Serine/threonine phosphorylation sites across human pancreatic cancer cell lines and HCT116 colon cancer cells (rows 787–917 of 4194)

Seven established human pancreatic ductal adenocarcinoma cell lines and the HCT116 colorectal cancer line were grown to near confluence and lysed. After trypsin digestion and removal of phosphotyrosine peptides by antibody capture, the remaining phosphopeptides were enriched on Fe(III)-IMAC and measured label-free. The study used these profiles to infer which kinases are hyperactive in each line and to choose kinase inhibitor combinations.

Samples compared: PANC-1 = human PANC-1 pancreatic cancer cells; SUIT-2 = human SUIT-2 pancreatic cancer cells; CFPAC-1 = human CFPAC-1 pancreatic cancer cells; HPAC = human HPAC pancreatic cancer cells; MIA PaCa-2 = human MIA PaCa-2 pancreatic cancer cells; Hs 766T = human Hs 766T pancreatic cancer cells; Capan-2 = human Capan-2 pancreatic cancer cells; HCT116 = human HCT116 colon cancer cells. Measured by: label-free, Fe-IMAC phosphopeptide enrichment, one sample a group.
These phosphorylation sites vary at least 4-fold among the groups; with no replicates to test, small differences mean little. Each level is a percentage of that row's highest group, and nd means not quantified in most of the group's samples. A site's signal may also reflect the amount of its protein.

| Gene | Residue | Accession | Name | PANC-1 | SUIT-2 | CFPAC-1 | HPAC | MIA PaCa-2 | Hs 766T | Capan-2 | HCT116 |
| --- | --- | --- | --- | --- | --- | --- | --- | --- | --- | --- | --- |
| ARHGAP17 | S625 | Q68EM7 | Rho GTPase-activating protein 17 | 100 | 29 | 11 | 5 | 16 | 30 | 10 | nd |
| SRC | S17 | P12931 | Proto-oncogene tyrosine-protein kinase Src | 48 | 32 | 87 | 11 | 25 | 100 | 74 | 13 |
| CDS1 | S37 | Q92903 | Phosphatidate cytidylyltransferase 1 | 11 | 4 | 100 | 55 | nd | nd | 48 | 35 |
| PKP3 | S313 | Q9Y446 | Plakophilin-3 | nd | 11 | 35 | 41 | 13 | 14 | 100 | 26 |
| KRT8 | S253 | P05787 | Keratin, type II cytoskeletal 8 | 52 | 15 | 56 | 100 | 35 | 11 | 16 | 2 |
| TOM1L1 | S323 | O75674 | TOM1-like protein 1 | 100 | 26 | 68 | 69 | 59 | 41 | 47 | 25 |
| CCDC86 | S69 | Q9H6F5 | Coiled-coil domain-containing protein 86 | 35 | 56 | 9 | 26 | 49 | 66 | 31 | 100 |
| SRSF6 | S303 | Q13247 | Serine/arginine-rich splicing factor 6 | 45 | 57 | 23 | 68 | 61 | 82 | 100 | 43 |
| SYNPO | S525 | Q8N3V7 | Synaptopodin | 100 | nd | 15 | 31 | 3 | 49 | nd | nd |
| AFDN | S1107 | P55196 | Afadin | 100 | 56 | 82 | 57 | 39 | 54 | 36 | 21 |
| NES | S680 | P48681 | Nestin | 100 | 60 | 51 | nd | 51 | 7 | nd | 2 |
| RRP1B | S245 | Q14684 | Ribosomal RNA processing protein 1 homolog B | 23 | 47 | nd | 16 | 29 | nd | 19 | 100 |
| HNRNPUL2 | S161 | Q1KMD3 | Heterogeneous nuclear ribonucleoprotein U-like protein 2 | 45 | 2 | 69 | 83 | 100 | 38 | 68 | 16 |
| MME | S4 | P08473 | Neprilysin | nd | 3 | nd | nd | 100 | nd | nd | nd |
| MARCKS | T150 | P29966 | Myristoylated alanine-rich C-kinase substrate | 61 | 75 | 54 | 85 | 86 | 100 | 44 | 17 |
| PCM1 | S1765 and/or S1768 | Q15154 | Pericentriolar material 1 protein | 20 | 35 | 16 | 41 | 28 | 82 | 37 | 100 |
| SLC20A2 | S256 and/or S259 | Q08357 | Sodium-dependent phosphate transporter 2 | 16 | 40 | 74 | 87 | 19 | 23 | 100 | 29 |
| ENSA | S2 | O43768 | Alpha-endosulfine | 54 | 48 | 64 | 31 | 37 | 81 | 100 | 15 |
| ESYT2 | S755 and/or S758 and/or S761 | A0FGR8 | Extended synaptotagmin-2 | 35 | 34 | 12 | 100 | 21 | 7 | 11 | 8 |
| PARP4 | S1335 | Q9UKK3 | Protein mono-ADP-ribosyltransferase PARP4 | 100 | 5 | 54 | 18 | 19 | 79 | 60 | 5 |
| SLC4A1AP | S258 | Q9BWU0 | Kanadaptin | 38 | 44 | 40 | 24 | 72 | 42 | 66 | 100 |
| ARHGEF10 | S59 | O15013 | Rho guanine nucleotide exchange factor 10 | 20 | 16 | 14 | 23 | 24 | 100 | 28 | 25 |
| BICC1 | S803 | Q9H694 | Protein bicaudal C homolog 1 | nd | 98 | 100 | nd | 6 | nd | 14 | nd |
| MARCKS | S27 | P29966 | Myristoylated alanine-rich C-kinase substrate | 22 | 49 | 34 | 29 | 64 | 100 | 44 | 19 |
| PPIG | S717 | Q13427 | Peptidyl-prolyl cis-trans isomerase G | 31 | 33 | 43 | 98 | 58 | 23 | 60 | 100 |
| FLNA | S2327 | P21333 | Filamin-A | 21 | 25 | 100 | 29 | 15 | 25 | 8 | 14 |
| OCIAD1 | S123 | Q9NX40 | OCIA domain-containing protein 1 | 31 | 20 | 20 | 17 | 51 | 24 | 100 | 37 |
| RPTOR | S877 | Q8N122 | Regulatory-associated protein of mTOR | 100 | 35 | 18 | 22 | 38 | 53 | 37 | 66 |
| SPTBN1 | T2320 | Q01082 | Spectrin beta chain, non-erythrocytic 1 | nd | 100 | nd | nd | nd | 5 | nd | 6 |
| MAP7D1 | S460 | Q3KQU3 | MAP7 domain-containing protein 1 | 74 | 75 | 19 | 16 | 56 | 100 | 32 | 21 |
| SLC4A7 | S1176 | Q9Y6M7 | Sodium bicarbonate cotransporter 3 | 100 | 98 | 9 | 55 | 18 | 9 | 4 | 10 |
| SRRM2 | S1727 and/or S1729 and/or S1731 | Q9UQ35 | Serine/arginine repetitive matrix protein 2 | 16 | nd | 22 | nd | 42 | 42 | 49 | 100 |
| ARFGAP2 | S146 | Q8N6H7 | ADP-ribosylation factor GTPase-activating protein 2 | 89 | 1 | 100 | 68 | 48 | 60 | 52 | 54 |
| UNG | S23 | P13051 | Uracil-DNA glycosylase | 24 | 78 | 5 | 11 | 100 | 20 | 52 | 83 |
| RRBP1 | S1277 | Q9P2E9 | Ribosome-binding protein 1 | 37 | 20 | 100 | 54 | 30 | 21 | 69 | 27 |
| ARHGEF16 | S577 | Q5VV41 | Rho guanine nucleotide exchange factor 16 | 12 | nd | 72 | 75 | 7 | 18 | 100 | 29 |
| ARHGAP12 | S592 | Q8IWW6 | Rho GTPase-activating protein 12 | 13 | 45 | 71 | 38 | 29 | 22 | 100 | 45 |
| SON | S94 | P18583 | Protein SON | 39 | 34 | 100 | 25 | 15 | 12 | 20 | 38 |
| TNS3 | S732 | Q68CZ2 | Tensin-3 | 100 | 43 | 28 | 13 | 21 | 26 | 37 | 5 |
| JUNB | S251 and/or T255 and/or S259 | P17275 | Transcription factor JunB | 6 | 16 | 35 | 100 | 16 | 24 | 24 | 62 |
| SH3PXD2A | S421 | Q5TCZ1 | SH3 and PX domain-containing protein 2A | 28 | nd | 12 | 4 | 2 | 100 | nd | nd |
| RBM10 | S798 and/or S801 and/or S803 | P98175-5 | RNA-binding protein 10 | 12 | 17 | 14 | 22 | 32 | 25 | 23 | 100 |
| H1-3 | T18 | P16402 | Histone H1.3 | 52 | 32 | 22 | 12 | 93 | 97 | 100 | nd |
| FKBP15 | S979 | Q5T1M5 | FK506-binding protein 15 | 2 | 54 | 18 | 64 | 39 | 100 | 39 | 34 |
| EHD2 | S468 | Q9NZN4 | EH domain-containing protein 2 | 59 | 5 | 100 | 16 | 70 | nd | 17 | 7 |
| SAMD4B | S238 | Q5PRF9 | Protein Smaug homolog 2 | 100 | nd | 11 | nd | nd | 11 | 6 | 4 |
| CPD | T1368 and/or T1370 | O75976 | Carboxypeptidase D | 82 | 60 | 90 | 100 | 48 | 22 | 41 | 58 |
| OPTN | S526 | Q96CV9 | Optineurin | 11 | 43 | 73 | 33 | nd | 100 | nd | 16 |
| TNS3 | T632 | Q68CZ2 | Tensin-3 | 100 | 42 | 20 | 24 | 34 | 5 | 40 | 3 |
| RNPEP | S7 | Q9H4A4 | Aminopeptidase B | 50 | 29 | 100 | 58 | 31 | 49 | 71 | 15 |
| STK10 | S450 | O94804 | Serine/threonine-protein kinase 10 | 42 | 28 | 42 | 23 | 45 | 100 | 53 | nd |
| PDS5B | S1166 | Q9NTI5 | Sister chromatid cohesion protein PDS5 homolog B | 27 | 11 | 4 | 44 | 15 | 100 | 52 | 18 |
| SLCO4A1 | S40 | Q96BD0 | Solute carrier organic anion transporter family member 4A1 | 38 | 98 | 100 | 39 | 12 | 47 | 53 | 50 |
| NPM1 | S254 | P06748 | Nucleophosmin | 53 | 84 | 78 | 19 | 94 | 100 | 48 | 64 |
| SRFBP1 | S203 | Q8NEF9 | Serum response factor-binding protein 1 | 100 | 84 | 16 | 28 | 44 | 29 | 22 | 70 |
| NCOR2 | S149 and/or S152 | Q9Y618 | Nuclear receptor corepressor 2 | 40 | 34 | 33 | 100 | 29 | 55 | 49 | 24 |
| ARID1A | S363 | O14497 | AT-rich interactive domain-containing protein 1A | 46 | nd | 17 | 23 | nd | 5 | 32 | 100 |
| WDR62 | T1053 | O43379 | WD repeat-containing protein 62 | 100 | 26 | 30 | 55 | 34 | 16 | nd | nd |
| CASP7 | S16 | P55210 | Caspase-7 | 19 | 16 | 37 | 48 | 12 | 86 | 100 | 64 |
| FGD3 | S128 | Q5JSP0 | FYVE, RhoGEF and PH domain-containing protein 3 | nd | nd | nd | 100 | nd | nd | 21 | nd |
| AMOTL2 | S540 | Q9Y2J4 | Angiomotin-like protein 2 | 8 | 10 | 24 | 10 | 100 | nd | nd | nd |
| ARHGAP4 | S930 | P98171 | Rho GTPase-activating protein 4 | 100 | nd | nd | nd | nd | nd | 25 | 26 |
| LBR | S99 | Q14739 | Delta(14)-sterol reductase LBR | 24 | 65 | 100 | 56 | 8 | 14 | 67 | 18 |
| AHNAK | S570 | Q09666 | Neuroblast differentiation-associated protein AHNAK | 91 | 22 | 68 | 54 | 66 | 100 | 38 | 3 |
| PACS1 | S529 | Q6VY07 | Phosphofurin acidic cluster sorting protein 1 | 62 | 100 | 69 | 65 | 69 | 56 | 2 | 4 |
| PACS1 | S534 | Q6VY07 | Phosphofurin acidic cluster sorting protein 1 | 62 | 100 | 69 | 65 | 69 | 56 | 59 | 20 |
| TLE3 | S286 | Q04726 | Transducin-like enhancer protein 3 | 47 | 22 | 65 | 100 | 4 | 47 | 70 | 51 |
| PDLIM7 | S217 | Q9NR12 | PDZ and LIM domain protein 7 | 11 | 12 | 100 | 36 | 13 | 17 | 32 | 32 |
| MAP3K20 | S727 | Q9NYL2 | Mitogen-activated protein kinase kinase kinase 20 | 100 | 23 | 16 | 6 | 15 | 11 | 12 | 10 |
| ARHGEF10 | S1287 | O15013 | Rho guanine nucleotide exchange factor 10 | 33 | 20 | 16 | 28 | 34 | 100 | 34 | 25 |
| PROSER2 | T146 | Q86WR7 | Proline and serine-rich protein 2 | nd | 10 | 100 | 48 | 23 | nd | 29 | nd |
| MAP2 | T1649 and/or S1653 | P11137 | Microtubule-associated protein 2 | 17 | nd | nd | nd | nd | 100 | 5 | 6 |
| KIF13B | S1691 | Q9NQT8 | Kinesin-like protein KIF13B | nd | 25 | nd | 100 | nd | 17 | 23 | nd |
| DDX21 | S71 | Q9NR30 | Nucleolar RNA helicase 2 | 20 | 39 | 5 | nd | 53 | 47 | 10 | 100 |
| NCBP3 | S25 | Q53F19 | Nuclear cap-binding protein subunit 3 | 70 | 56 | 10 | 29 | 48 | 22 | 22 | 100 |
| MDC1 | S376 and/or T378 | Q14676 | Mediator of DNA damage checkpoint protein 1 | 78 | 31 | 19 | 22 | 44 | 26 | 28 | 100 |
| GPATCH4 | S128 and/or S130 | Q5T3I0 | G patch domain-containing protein 4 | 13 | 16 | 14 | 11 | nd | 20 | 13 | 100 |
| GRB7 | T23 | Q14451 | Growth factor receptor-bound protein 7 | nd | 13 | 100 | 38 | nd | nd | 26 | 9 |
| ETV6 | S213 | P41212 | Transcription factor ETV6 | 10 | 15 | 26 | 100 | 21 | 11 | 59 | 6 |
| MAP1B | S1260 | P46821 | Microtubule-associated protein 1B | 26 | 14 | 100 | 14 | nd | nd | nd | nd |
| SON | S2029 and/or S2031 | P18583 | Protein SON | 57 | 71 | nd | 50 | 2 | 48 | 64 | 100 |
| PDS5B | S1358 | Q9NTI5 | Sister chromatid cohesion protein PDS5 homolog B | 43 | 32 | 39 | 100 | 35 | 49 | 70 | 17 |
| MISP | S78 | Q8IVT2 | Mitotic interactor and substrate of PLK1 | 3 | 39 | nd | 100 | nd | nd | 18 | 15 |
| TJP3 | S112 | O95049 | Tight junction protein ZO-3 | nd | nd | 24 | 95 | 9 | nd | 100 | 15 |
| UBE2J1 | S266 | Q9Y385 | Ubiquitin-conjugating enzyme E2 J1 | 36 | 33 | 33 | 25 | 60 | 100 | nd | 46 |
| MYH14 | S1989 | Q7Z406 | Myosin-14 | 9 | 5 | 21 | 100 | nd | nd | 53 | 13 |
| HMGA2 | S44 | P52926 | High mobility group protein HMGI-C | 100 | 22 | 28 | 6 | 28 | 18 | 12 | 95 |
| MARK2 | S456 | Q7KZI7 | Serine/threonine-protein kinase MARK2 | 41 | 33 | 100 | 62 | 58 | 6 | 55 | 34 |
| TNKS1BP1 | S494 and/or S498 | Q9C0C2 | 182 kDa tankyrase-1-binding protein | 37 | 39 | 100 | 81 | 45 | 65 | 33 | 14 |
| CGN | S140 | Q9P2M7 | Cingulin | nd | nd | 100 | 38 | 4 | nd | 55 | 4 |
| CLIP2 | S923 | Q9UDT6 | CAP-Gly domain-containing linker protein 2 | 43 | 36 | 100 | 5 | 5 | 18 | 60 | 9 |
| AKAP12 | T1116 | Q02952 | A-kinase anchor protein 12 | 18 | 13 | 14 | nd | 29 | nd | 6 | 100 |
| PROSER2 | S212 | Q86WR7 | Proline and serine-rich protein 2 | nd | 11 | 100 | 23 | 21 | nd | 46 | 20 |
| CRTC2 | S70 | Q53ET0 | CREB-regulated transcription coactivator 2 | 90 | 59 | nd | 100 | 18 | 64 | 63 | 47 |
| PCDH1 | S962 | Q08174 | Protocadherin-1 | 1 | 20 | 32 | 83 | 14 | 100 | 87 | 6 |
| LMNB2 | S37 | Q03252 | Lamin-B2 | 24 | 56 | nd | 22 | 47 | 99 | 53 | 100 |
| RPS6KA1 | S363 | Q15418 | Ribosomal protein S6 kinase alpha-1 | 51 | 28 | 29 | 100 | 29 | 11 | 57 | nd |
| VIM | S10 | P08670 | Vimentin | 100 | 53 | 45 | nd | 19 | <1 | nd | nd |
| SCEL | S389 | O95171 | Sciellin | nd | nd | nd | 100 | 2 | 1 | 29 | nd |
| ASAP2 | S701 | O43150 | Arf-GAP with SH3 domain, ANK repeat and PH domain-containing protein 2 | 100 | 46 | 71 | 95 | 60 | 74 | 30 | 5 |
| LSR | S646 | Q86X29 | Lipolysis-stimulated lipoprotein receptor | 4 | nd | 26 | 100 | 2 | nd | 40 | 28 |
| SLC9A1 | S785 | P19634 | Sodium/hydrogen exchanger 1 | 67 | 37 | 9 | 100 | nd | 48 | 83 | 34 |
| SLIRP | S102 | Q9GZT3 | SRA stem-loop-interacting RNA-binding protein, mitochondrial | 39 | 100 | 12 | 28 | 72 | 22 | 18 | 10 |
| PPP1R12A | S862 and/or S871 | O14974 | Protein phosphatase 1 regulatory subunit 12A | 44 | 70 | 39 | 100 | 90 | 38 | 35 | 21 |
| PRKCG | T655 | P05129 | Protein kinase C gamma type | nd | nd | nd | 100 | nd | nd | nd | 2 |
| ANXA2/ANXA2P2 | S2 | P07355 | Annexin A2 | 37 | nd | 100 | nd | 22 | 19 | 23 | 3 |
| RPL18A | S71 | Q02543 | Large ribosomal subunit protein eL20 | 100 | 64 | 38 | 38 | 52 | 24 | 19 | 71 |
| TNFRSF21 | S541 | O75509 | Tumor necrosis factor receptor superfamily member 21 | nd | nd | 78 | 100 | nd | 25 | 17 | 10 |
| AHNAK | T4564 | Q09666 | Neuroblast differentiation-associated protein AHNAK | 100 | 30 | 40 | 22 | 53 | 15 | 14 | 4 |
| MCM2 | S13 | P49736 | DNA replication licensing factor MCM2 | 34 | 38 | 15 | 29 | 79 | 33 | 79 | 100 |
| ABCF1 | T21 | Q8NE71 | ATP-binding cassette sub-family F member 1 | nd | 100 | 37 | 24 | 24 | 25 | 20 | 39 |
| MAP1B | T1949 | P46821 | Microtubule-associated protein 1B | 95 | 43 | 100 | 12 | nd | 9 | 3 | 11 |
| PPFIBP1 | S601 | Q86W92 | Liprin-beta-1 | 39 | 28 | 7 | 29 | 27 | 46 | 39 | 100 |
| PLEC | S4642 | Q15149 | Plectin | 30 | 34 | 40 | 100 | 38 | 65 | 45 | 12 |
| ZYX | S143 | Q15942 | Zyxin | 10 | 37 | 88 | 100 | 31 | 21 | 11 | 52 |
| FAM83H | S1003 | Q6ZRV2 | Protein FAM83H | nd | nd | nd | 80 | 100 | 38 | 60 | 19 |
| NFKB1 | S907 | P19838 | Nuclear factor NF-kappa-B p105 subunit | 8 | 54 | 56 | 100 | 36 | 57 | 60 | 30 |
| NES | S1409 | P48681 | Nestin | 100 | 41 | nd | nd | 82 | 11 | nd | nd |
| IGF2BP2 | S162 | Q9Y6M1 | Insulin-like growth factor 2 mRNA-binding protein 2 | 58 | 40 | 92 | 29 | 76 | 13 | 26 | 100 |
| SF3B2 | S307 and/or S309 | Q13435 | Splicing factor 3B subunit 2 | 24 | 18 | 28 | 27 | 57 | 55 | 100 | 77 |
| TRIP12 | S1016 | Q14669 | E3 ubiquitin-protein ligase TRIP12 | 100 | 62 | 18 | 15 | 27 | 61 | 31 | 96 |
| MAP1B | S1965 | P46821 | Microtubule-associated protein 1B | 100 | 44 | 76 | 9 | nd | 9 | 3 | 5 |
| DNMT1 | S954 | P26358 | DNA (cytosine-5)-methyltransferase 1 | 28 | 48 | 4 | 3 | 37 | 38 | 14 | 100 |
| TMF1 | S344 | P82094 | TATA element modulatory factor | 20 | 25 | 39 | 55 | 76 | 100 | 64 | 45 |
| NOP14 | S146 and/or S148 | P78316 | Nucleolar protein 14 | 83 | 100 | 50 | 40 | 74 | 44 | 26 | 9 |
| SPTBN1 | T2187 | Q01082 | Spectrin beta chain, non-erythrocytic 1 | 30 | 15 | 100 | 57 | 15 | 9 | 30 | 9 |
| KRT7 | S38 | P08729 | Keratin, type II cytoskeletal 7 | nd | nd | 35 | 100 | 16 | nd | 22 | nd |
| LAD1 | S64 | O00515 | Ladinin-1 | nd | nd | 100 | 13 | nd | nd | 18 | 16 |
| SSR1 | S268 | P43307 | Translocon-associated protein subunit alpha | 100 | 48 | 54 | 41 | 24 | 46 | 32 | 41 |
| KHSRP | S181 | Q92945 | Far upstream element-binding protein 2 | 53 | 83 | 62 | 52 | 71 | 22 | 39 | 100 |
| TBC1D2 | S920 | Q9BYX2 | TBC1 domain family member 2A | 3 | 12 | 19 | 61 | 100 | 57 | 28 | 8 |